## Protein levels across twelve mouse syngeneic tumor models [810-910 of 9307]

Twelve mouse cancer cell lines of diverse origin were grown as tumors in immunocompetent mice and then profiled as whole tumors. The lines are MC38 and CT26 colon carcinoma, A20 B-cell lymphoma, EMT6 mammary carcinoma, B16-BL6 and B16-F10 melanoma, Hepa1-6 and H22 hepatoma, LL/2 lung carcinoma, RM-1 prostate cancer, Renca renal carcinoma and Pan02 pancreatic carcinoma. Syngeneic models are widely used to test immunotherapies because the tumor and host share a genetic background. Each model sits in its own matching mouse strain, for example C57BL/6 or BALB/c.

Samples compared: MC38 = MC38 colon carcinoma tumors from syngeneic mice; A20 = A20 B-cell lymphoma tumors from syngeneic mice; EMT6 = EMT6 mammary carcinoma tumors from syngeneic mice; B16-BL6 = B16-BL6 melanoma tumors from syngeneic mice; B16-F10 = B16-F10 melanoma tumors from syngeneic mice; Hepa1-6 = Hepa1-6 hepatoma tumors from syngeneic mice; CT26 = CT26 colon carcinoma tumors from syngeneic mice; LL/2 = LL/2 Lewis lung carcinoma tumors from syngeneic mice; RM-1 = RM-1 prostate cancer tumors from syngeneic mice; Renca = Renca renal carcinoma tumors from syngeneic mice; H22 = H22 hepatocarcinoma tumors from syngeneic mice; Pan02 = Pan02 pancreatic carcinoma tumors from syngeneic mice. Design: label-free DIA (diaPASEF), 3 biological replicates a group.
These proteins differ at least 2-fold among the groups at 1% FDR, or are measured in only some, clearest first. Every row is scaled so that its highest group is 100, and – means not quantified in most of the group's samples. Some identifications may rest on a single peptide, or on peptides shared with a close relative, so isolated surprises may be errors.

| symbol | accession | description | MC38 | A20 | EMT6 | B16-BL6 | B16-F10 | Hepa1-6 | CT26 | LL/2 | RM-1 | Renca | H22 | Pan02 |
| --- | --- | --- | --- | --- | --- | --- | --- | --- | --- | --- | --- | --- | --- | --- |
| Sntb2 | Q61235 | Beta-2-syntrophin | 56 | 13 | 62 | 35 | 53 | 42 | 95 | 100 | 61 | 92 | 45 | 47 |
| Aldh1a7 | O35945 | Aldehyde dehydrogenase, cytosolic 1 | 2 | 4 | 9 | 24 | 12 | 100 | 5 | 4 | 2 | 6 | 4 | 3 |
| Arhgef10l | A2AWP8 | Rho guanine nucleotide exchange factor 10-like protein | 24 | 9 | 49 | 91 | 35 | 100 | 66 | 65 | 43 | 96 | 26 | 45 |
| Hpse | Q6YGZ1 | Heparanase | 13 | 42 | 7 | 100 | 81 | 4 | 44 | 8 | 11 | 4 | 7 | 4 |
| Cstb | Q62426 | Cystatin-B | 65 | 22 | 64 | 22 | 11 | 65 | 75 | 56 | 59 | 100 | 62 | 53 |
| Fhl1 | P97447 | Four and a half LIM domains protein 1 | 1 | 1 | 7 | 2 | 3 | 40 | 2 | 2 | 2 | 5 | 26 | 100 |
| Cd44 | P15379 | CD44 antigen | 40 | 8 | 48 | 50 | 77 | 39 | 100 | 24 | 57 | 20 | 14 | 24 |
| Snca | O55042 | Alpha-synuclein | 6 | 3 | 5 | 100 | 86 | 7 | 4 | 4 | 4 | 4 | 4 | 4 |
| Nedd4l | Q8CFI0 | E3 ubiquitin-protein ligase NEDD4-like | 94 | 12 | 55 | 59 | 100 | 92 | 44 | 48 | 90 | 96 | 73 | 51 |
| Atp2a3 | Q64518 | Sarcoplasmic/endoplasmic reticulum calcium ATPase 3 | 6 | 100 | 18 | 4 | 13 | 7 | 11 | 7 | 7 | 9 | 12 | 8 |
| Psmb5 | O55234 | Proteasome subunit beta type-5 | 10 | 4 | 5 | 38 | 29 | 16 | 21 | 12 | 17 | 6 | 100 | 29 |
| Cndp2 | Q9D1A2 | Cytosolic non-specific dipeptidase | 47 | 20 | 30 | 15 | 9 | 76 | 26 | 42 | 20 | 100 | 66 | 56 |
| Coa3 | Q9D2R6 | Cytochrome c oxidase assembly factor 3 homolog, mitochondrial | 32 | 32 | 9 | 79 | 100 | 11 | 22 | 27 | 23 | 41 | 18 | 15 |
| Nherf2 | Q9JHL1 | Na(+)/H(+) exchange regulatory cofactor NHE-RF2 | 26 | 11 | 43 | 18 | 19 | 100 | 25 | 29 | 49 | 8 | 47 | 48 |
| Gzmf | P08883 | Granzyme F | 5 | 1 | 6 | – | – | <1 | 100 | 2 | 17 | – | 2 | 8 |
| Agpat4 | Q8K4X7 | 1-acyl-sn-glycerol-3-phosphate acyltransferase delta | 36 | 22 | 49 | 30 | 31 | 6 | 31 | 70 | 100 | 75 | 26 | 14 |
| Rab17 | P35292 | Ras-related protein Rab-17 | – | – | – | 78 | 100 | 16 | – | 8 | – | 14 | 5 | <1 |
| Dock5 | B2RY04 | Dedicator of cytokinesis protein 5 | 14 | 12 | 63 | 20 | 17 | 52 | 33 | 29 | 47 | 35 | 100 | 44 |
| Nid1 | P10493 | Nidogen-1 | 5 | 14 | 11 | 15 | 18 | 61 | 10 | 32 | 100 | 8 | 8 | 11 |
| Capn5 | O08688 | Calpain-5 | 8 | 6 | 18 | 20 | 20 | 94 | 47 | 33 | 100 | 30 | 90 | 70 |
| Trim14 | Q8BVW3 | Tripartite motif-containing protein 14 | 40 | 24 | 30 | 7 | 9 | 100 | 45 | 30 | 49 | 57 | 23 | 54 |
| Lmcd1 | Q8VEE1 | LIM and cysteine-rich domains protein 1 | 6 | 4 | 9 | 3 | 4 | 100 | 4 | 5 | 2 | 23 | 18 | 19 |
| Fyttd1 | Q91Z49 | UAP56-interacting factor | 52 | 100 | 27 | 52 | 76 | 15 | 22 | 22 | 53 | 51 | 6 | 26 |
| Slc16a3 | P57787 | Monocarboxylate transporter 4 | 86 | 21 | 100 | 20 | 81 | 8 | 37 | 70 | 55 | 6 | 17 | 13 |
| Ethe1 | Q9DCM0 | Persulfide dioxygenase ETHE1, mitochondrial | 11 | 23 | 15 | 9 | 10 | 18 | 43 | 29 | 19 | 100 | 25 | 14 |
| Myo6 | Q64331 | Unconventional myosin-VI | 36 | 21 | 20 | 98 | 100 | 37 | 18 | 13 | 13 | 70 | 11 | 12 |
| Ak3 | Q9WTP7 | GTP:AMP phosphotransferase AK3, mitochondrial | 48 | 30 | 13 | 69 | 65 | 100 | 6 | 34 | 32 | 81 | 16 | 67 |
| Nxn | P97346 | Nucleoredoxin | 100 | 34 | 92 | 28 | 16 | 10 | 25 | 42 | 84 | 22 | 36 | 95 |
| Mmp3 | P28862 | Stromelysin-1 | 4 | 6 | 57 | 4 | 5 | 5 | 6 | 11 | 30 | 13 | 100 | 10 |
| Mttp | O08601 | Microsomal triglyceride transfer protein large subunit | 18 | 19 | 9 | 81 | 73 | 82 | 100 | 21 | 36 | 68 | 15 | 11 |
| Clec7a | Q6QLQ4 | C-type lectin domain family 7 member A | 53 | 41 | 16 | 4 | 7 | 43 | 8 | 53 | 11 | 22 | 100 | 33 |
| Islr | Q6GU68 | Immunoglobulin superfamily containing leucine-rich repeat protein | 2 | 4 | 7 | 11 | 3 | 5 | 9 | 9 | 4 | 4 | 8 | 100 |
| Vill | Q91YD6 | Villin-like protein | 4 | 3 | 3 | 15 | 23 | 100 | 5 | 6 | 19 | 10 | 5 | 18 |
| Sh3bp1 | P55194 | SH3 domain-binding protein 1 | 46 | 35 | 100 | 16 | 10 | 72 | 50 | 55 | 38 | 57 | 36 | 90 |
| Sec14l1 | A8Y5H7 | SEC14-like protein 1 | 27 | 10 | 24 | 14 | 8 | 53 | 17 | 24 | 16 | 40 | 100 | 37 |
| Tsnax | Q9QZE7 | Translin-associated protein X | 24 | 54 | 51 | 58 | 39 | 100 | 9 | 70 | 47 | 81 | 77 | 72 |
| Gnb4 | P29387 | Guanine nucleotide-binding protein subunit beta-4 | 38 | 23 | 38 | 24 | 40 | 12 | 9 | 100 | 44 | 8 | 19 | 21 |
| Plod1 | Q9R0E2 | Procollagen-lysine,2-oxoglutarate 5-dioxygenase 1 | 62 | 7 | 73 | 100 | 76 | 22 | 41 | 52 | 51 | 36 | 26 | 40 |
| Fam210b | Q9D8B6 | Protein FAM210B, mitochondrial | 20 | 6 | 55 | 85 | 49 | 100 | 17 | 31 | 42 | 12 | 44 | 18 |
| Gch1 | Q05915 | GTP cyclohydrolase 1 | 6 | 6 | 16 | 4 | 4 | 22 | 54 | 9 | 7 | 100 | 14 | 6 |
| Cd48 | P18181 | CD48 antigen | 42 | 100 | 19 | 6 | 7 | 11 | 22 | 42 | 11 | 15 | 18 | 48 |
| Igkv6-17 | P01633 | Immunoglobulin kappa chain variable 6-17 | 14 | 2 | 19 | 8 | 5 | 21 | 10 | 11 | 5 | 8 | 100 | 34 |
| Gsdme | Q9Z2D3 | Gasdermin-E | 13 | 5 | 77 | 33 | 32 | 11 | 100 | 36 | 35 | 17 | 37 | 21 |
| Ece1 | Q4PZA2 | Endothelin-converting enzyme 1 | 35 | 10 | 35 | 21 | 8 | 21 | 43 | 32 | 48 | 100 | 33 | 29 |
| Ccdc167 | Q9D162 | Coiled-coil domain-containing protein 167 | 71 | 26 | 21 | 87 | 100 | 8 | 23 | 38 | 20 | 28 | 27 | 23 |
| Apobec1 | P51908 | C->U-editing enzyme APOBEC-1 | 35 | 100 | 54 | 6 | 5 | 22 | 26 | 20 | 5 | 26 | 15 | 36 |
| Icam1 | P13597 | Intercellular adhesion molecule 1 | 24 | 100 | 20 | 5 | 6 | 74 | 15 | 18 | 8 | 23 | 27 | 30 |
| Kdelr3 | Q8R1L4 | ER lumen protein-retaining receptor 3 | 61 | 5 | 100 | 42 | 27 | 51 | 17 | 56 | 23 | 4 | 94 | 69 |
| Plekhg5 | Q66T02 | Pleckstrin homology domain-containing family G member 5 | 21 | 9 | 42 | 57 | 38 | 12 | 24 | 8 | 16 | 100 | 11 | 66 |
| Aif1 | O70200 | Allograft inflammatory factor 1 | 100 | 53 | 39 | 5 | 6 | 19 | 39 | 65 | 15 | 31 | 26 | 81 |
| Ptpn7 | Q8BUM3 | Tyrosine-protein phosphatase non-receptor type 7 | 33 | 12 | 38 | 12 | 6 | 24 | 24 | 34 | 26 | 100 | 33 | 36 |
| Gpd1 | P13707 | Glycerol-3-phosphate dehydrogenase [NAD(+)], cytoplasmic | <1 | 8 | 3 | 29 | 30 | 7 | <1 | 3 | 5 | 100 | 7 | 13 |
| Mrc2 | Q64449 | C-type mannose receptor 2 | 36 | 8 | 16 | 7 | 8 | 20 | 39 | 3 | 100 | 9 | 26 | 44 |
| Gde1 | Q9JL56 | Glycerophosphodiester phosphodiesterase 1 | 32 | 56 | 28 | 78 | 100 | 9 | 17 | 20 | 51 | 31 | 38 | 36 |
| Aifm1 | Q9Z0X1 | Apoptosis-inducing factor 1, mitochondrial | 74 | 79 | 34 | 92 | 100 | 72 | 62 | 98 | 42 | 68 | 9 | 41 |
| Oasl2 | Q9Z2F2 | 2'-5'-oligoadenylate synthase-like protein 2 | 74 | 4 | 37 | 8 | 4 | 48 | 33 | 29 | 100 | 14 | 27 | 87 |
| Itpr2 | Q9Z329 | Inositol 1,4,5-trisphosphate-gated calcium channel ITPR2 | 65 | 91 | 59 | 9 | 11 | 31 | 100 | 32 | 94 | 57 | 29 | 65 |
| Pld2 | P97813 | Phospholipase D2 | 100 | 13 | 69 | 8 | 10 | 47 | 85 | 54 | 38 | 38 | 27 | 87 |
| Acox1 | Q9R0H0 | Peroxisomal acyl-coenzyme A oxidase 1 | 33 | 8 | 17 | 56 | 100 | 32 | 9 | 17 | 25 | 16 | 13 | 19 |
| Kif7 | B7ZNG0 | Kinesin-like protein KIF7 | 54 | 32 | 37 | 70 | 100 | 24 | 58 | 14 | 23 | 4 | – | 61 |
| Afm | O89020 | Afamin | 7 | 11 | 46 | 36 | 11 | 37 | 22 | 5 | 6 | 38 | 100 | 27 |
| Gpam | Q61586 | Glycerol-3-phosphate acyltransferase 1, mitochondrial | 53 | 57 | 47 | 82 | 100 | 27 | 59 | 84 | 50 | 49 | 7 | 46 |
| Notch2 | O35516 | Neurogenic locus notch homolog protein 2 | 37 | 10 | 82 | 32 | 34 | 36 | 53 | 99 | 76 | 100 | 27 | 54 |
| Sigirr | Q9JLZ8 | Single Ig IL-1-related receptor | 33 | 11 | 20 | 60 | 24 | 78 | 89 | 100 | 95 | 43 | 14 | 29 |
| Smad3 | Q8BUN5 | Mothers against decapentaplegic homolog 3 | 29 | 7 | 41 | 28 | 17 | 47 | 58 | 58 | 60 | 20 | 100 | 86 |
| Dip2b | Q3UH60 | Disco-interacting protein 2 homolog B | 20 | 33 | 26 | 100 | 63 | 27 | 19 | 13 | 13 | 31 | 21 | 24 |
| Rhox5 | P52651 | Homeobox protein Rhox5 | 29 | 78 | – | 3 | – | 34 | 35 | 100 | 27 | – | 45 | 19 |
| Dnal4 | Q9DCM4 | Dynein axonemal light chain 4 | 7 | 3 | 9 | 20 | 17 | 14 | 8 | 10 | 14 | 63 | 9 | 100 |
| Bbc3 | Q99ML1 | Bcl-2-binding component 3 | 23 | 100 | 4 | 4 | 7 | 14 | 15 | 7 | 6 | 7 | 6 | 5 |
| Plp2 | Q9R1Q7 | Proteolipid protein 2 | 45 | 8 | 30 | 11 | 11 | 28 | 100 | 33 | 45 | 41 | 65 | 27 |
| Tkt | P40142 | Transketolase | 16 | 30 | 28 | 19 | 9 | 42 | 14 | 25 | 19 | 100 | 19 | 26 |
| Ckap4 | Q8BMK4 | Cytoskeleton-associated protein 4 | 100 | 8 | 91 | 25 | 46 | 28 | 56 | 19 | 85 | 11 | 51 | 52 |
| Serpina1c | Q00896 | Alpha-1-antitrypsin 1-3 | 5 | 12 | 71 | 27 | 12 | 28 | 30 | 6 | 18 | 26 | 100 | 28 |
| Prkra | Q9WTX2 | Interferon-inducible double-stranded RNA-dependent protein kinase activator A | 66 | 12 | 63 | 44 | 61 | 74 | 57 | 69 | 100 | 89 | 44 | 58 |
| Psmb10 | O35955 | Proteasome subunit beta type-10 | 64 | 91 | 100 | 7 | 5 | 59 | 64 | 42 | 43 | 28 | 55 | 59 |
| Fgd2 | Q8BY35 | FYVE, RhoGEF and PH domain-containing protein 2 | 31 | 100 | 11 | 4 | 4 | 13 | 12 | 28 | 7 | 14 | 11 | 43 |
| Baiap2l1 | Q9DBJ3 | BAR/IMD domain-containing adapter protein 2-like 1 | – | – | 4 | 53 | 25 | 100 | 50 | 6 | 55 | 33 | 10 | 33 |
| Cnst | Q8CBC4 | Consortin | 8 | 100 | 8 | 28 | 34 | 17 | 24 | 19 | 19 | 13 | 13 | 13 |
| Aga | Q64191 | N(4)-(beta-N-acetylglucosaminyl)-L-asparaginase | 31 | 10 | 28 | 45 | 34 | 42 | 38 | 25 | 31 | 100 | 9 | 35 |
| Tns2 | Q8CGB6 | Tensin-2 | 42 | 10 | 77 | 66 | 45 | 23 | 80 | 73 | 74 | 100 | 31 | 63 |
| Urm1 | Q9D2P4 | Ubiquitin-related modifier 1 | 47 | 8 | 53 | 31 | 35 | 95 | 82 | 45 | 53 | 96 | 100 | 59 |
| Enpp4 | Q8BTJ4 | Bis(5'-adenosyl)-triphosphatase enpp4 | 7 | 31 | 12 | 33 | 25 | 21 | 57 | 19 | 17 | 100 | 68 | 7 |
| Gmpr | Q9DCZ1 | GMP reductase 1 | 28 | 6 | 49 | 100 | 61 | 15 | 6 | 12 | 23 | 68 | 15 | 26 |
| Lima1 | Q9ERG0 | LIM domain and actin-binding protein 1 | 52 | 13 | 71 | 100 | 92 | 87 | 78 | 27 | 58 | 71 | 49 | 73 |
| D2hgdh | Q8CIM3 | D-2-hydroxyglutarate dehydrogenase, mitochondrial | – | 100 | 47 | 11 | 14 | 95 | 84 | 15 | 4 | 30 | 12 | 12 |
| Parp12 | Q8BZ20 | Protein mono-ADP-ribosyltransferase PARP12 | 100 | 8 | 71 | 58 | 37 | 66 | 58 | 80 | 62 | 48 | 36 | 46 |
| Clic5 | Q8BXK9 | Chloride intracellular channel protein 5 | 27 | 28 | 62 | 11 | 6 | 50 | 41 | 35 | 55 | 100 | 70 | 40 |
| Palm | Q9Z0P4 | Paralemmin-1 | 47 | 10 | 78 | 65 | 56 | 19 | 50 | 33 | 46 | 100 | 29 | 67 |
| Pdia5 | Q921X9 | Protein disulfide-isomerase A5 | 65 | 9 | 73 | 58 | 56 | 99 | 23 | 63 | 43 | 100 | 35 | 88 |
| Mki67 | E9PVX6 | Proliferation marker protein Ki-67 | 13 | 60 | 11 | 45 | 42 | 28 | 12 | 23 | 20 | 16 | 100 | 7 |
| Anxa1 | P10107 | Annexin A1 | 43 | 7 | 100 | 35 | 19 | 35 | 95 | 56 | 78 | 84 | 92 | 60 |
| Nfia | Q02780 | Nuclear factor 1 A-type | 30 | 19 | 38 | 68 | 100 | 39 | 26 | 50 | 10 | 71 | 11 | 32 |
| Adamtsl4 | Q80T21 | ADAMTS-like protein 4 | 100 | 6 | 15 | 19 | 29 | 11 | 8 | 15 | 18 | 11 | 9 | 23 |
| Pxn | Q8VI36 | Paxillin | 29 | 13 | 77 | 27 | 18 | 78 | 65 | 50 | 90 | 62 | 100 | 73 |
| Cp | Q61147 | Ceruloplasmin | 14 | 7 | 100 | 19 | 8 | 25 | 25 | 27 | 15 | 45 | 67 | 79 |
| Copz2 | Q9JHH9 | Coatomer subunit zeta-2 | 88 | 6 | 100 | 59 | 50 | 88 | 33 | 52 | 65 | 50 | 65 | 91 |
| Cast | P51125 | Calpastatin | 33 | 8 | 78 | 22 | 14 | 51 | 78 | 38 | 72 | 43 | 100 | 48 |
| Rab27b | Q99P58 | Ras-related protein Rab-27B | 30 | 4 | 81 | 7 | 54 | 42 | 38 | 28 | 39 | 11 | 40 | 100 |
| Pglyrp2 | Q8VCS0 | N-acetylmuramoyl-L-alanine amidase | 5 | 8 | 48 | 30 | 11 | 31 | 18 | 6 | 16 | 29 | 100 | 29 |
| Dgat1 | Q9Z2A7 | Diacylglycerol O-acyltransferase 1 | 11 | 5 | 23 | 37 | 40 | 11 | 19 | 14 | 12 | 100 | 24 | 33 |
| Aspa | Q8R3P0 | Aspartoacylase | 3 | – | 4 | 3 | – | 23 | 100 | 4 | 9 | 17 | 12 | 5 |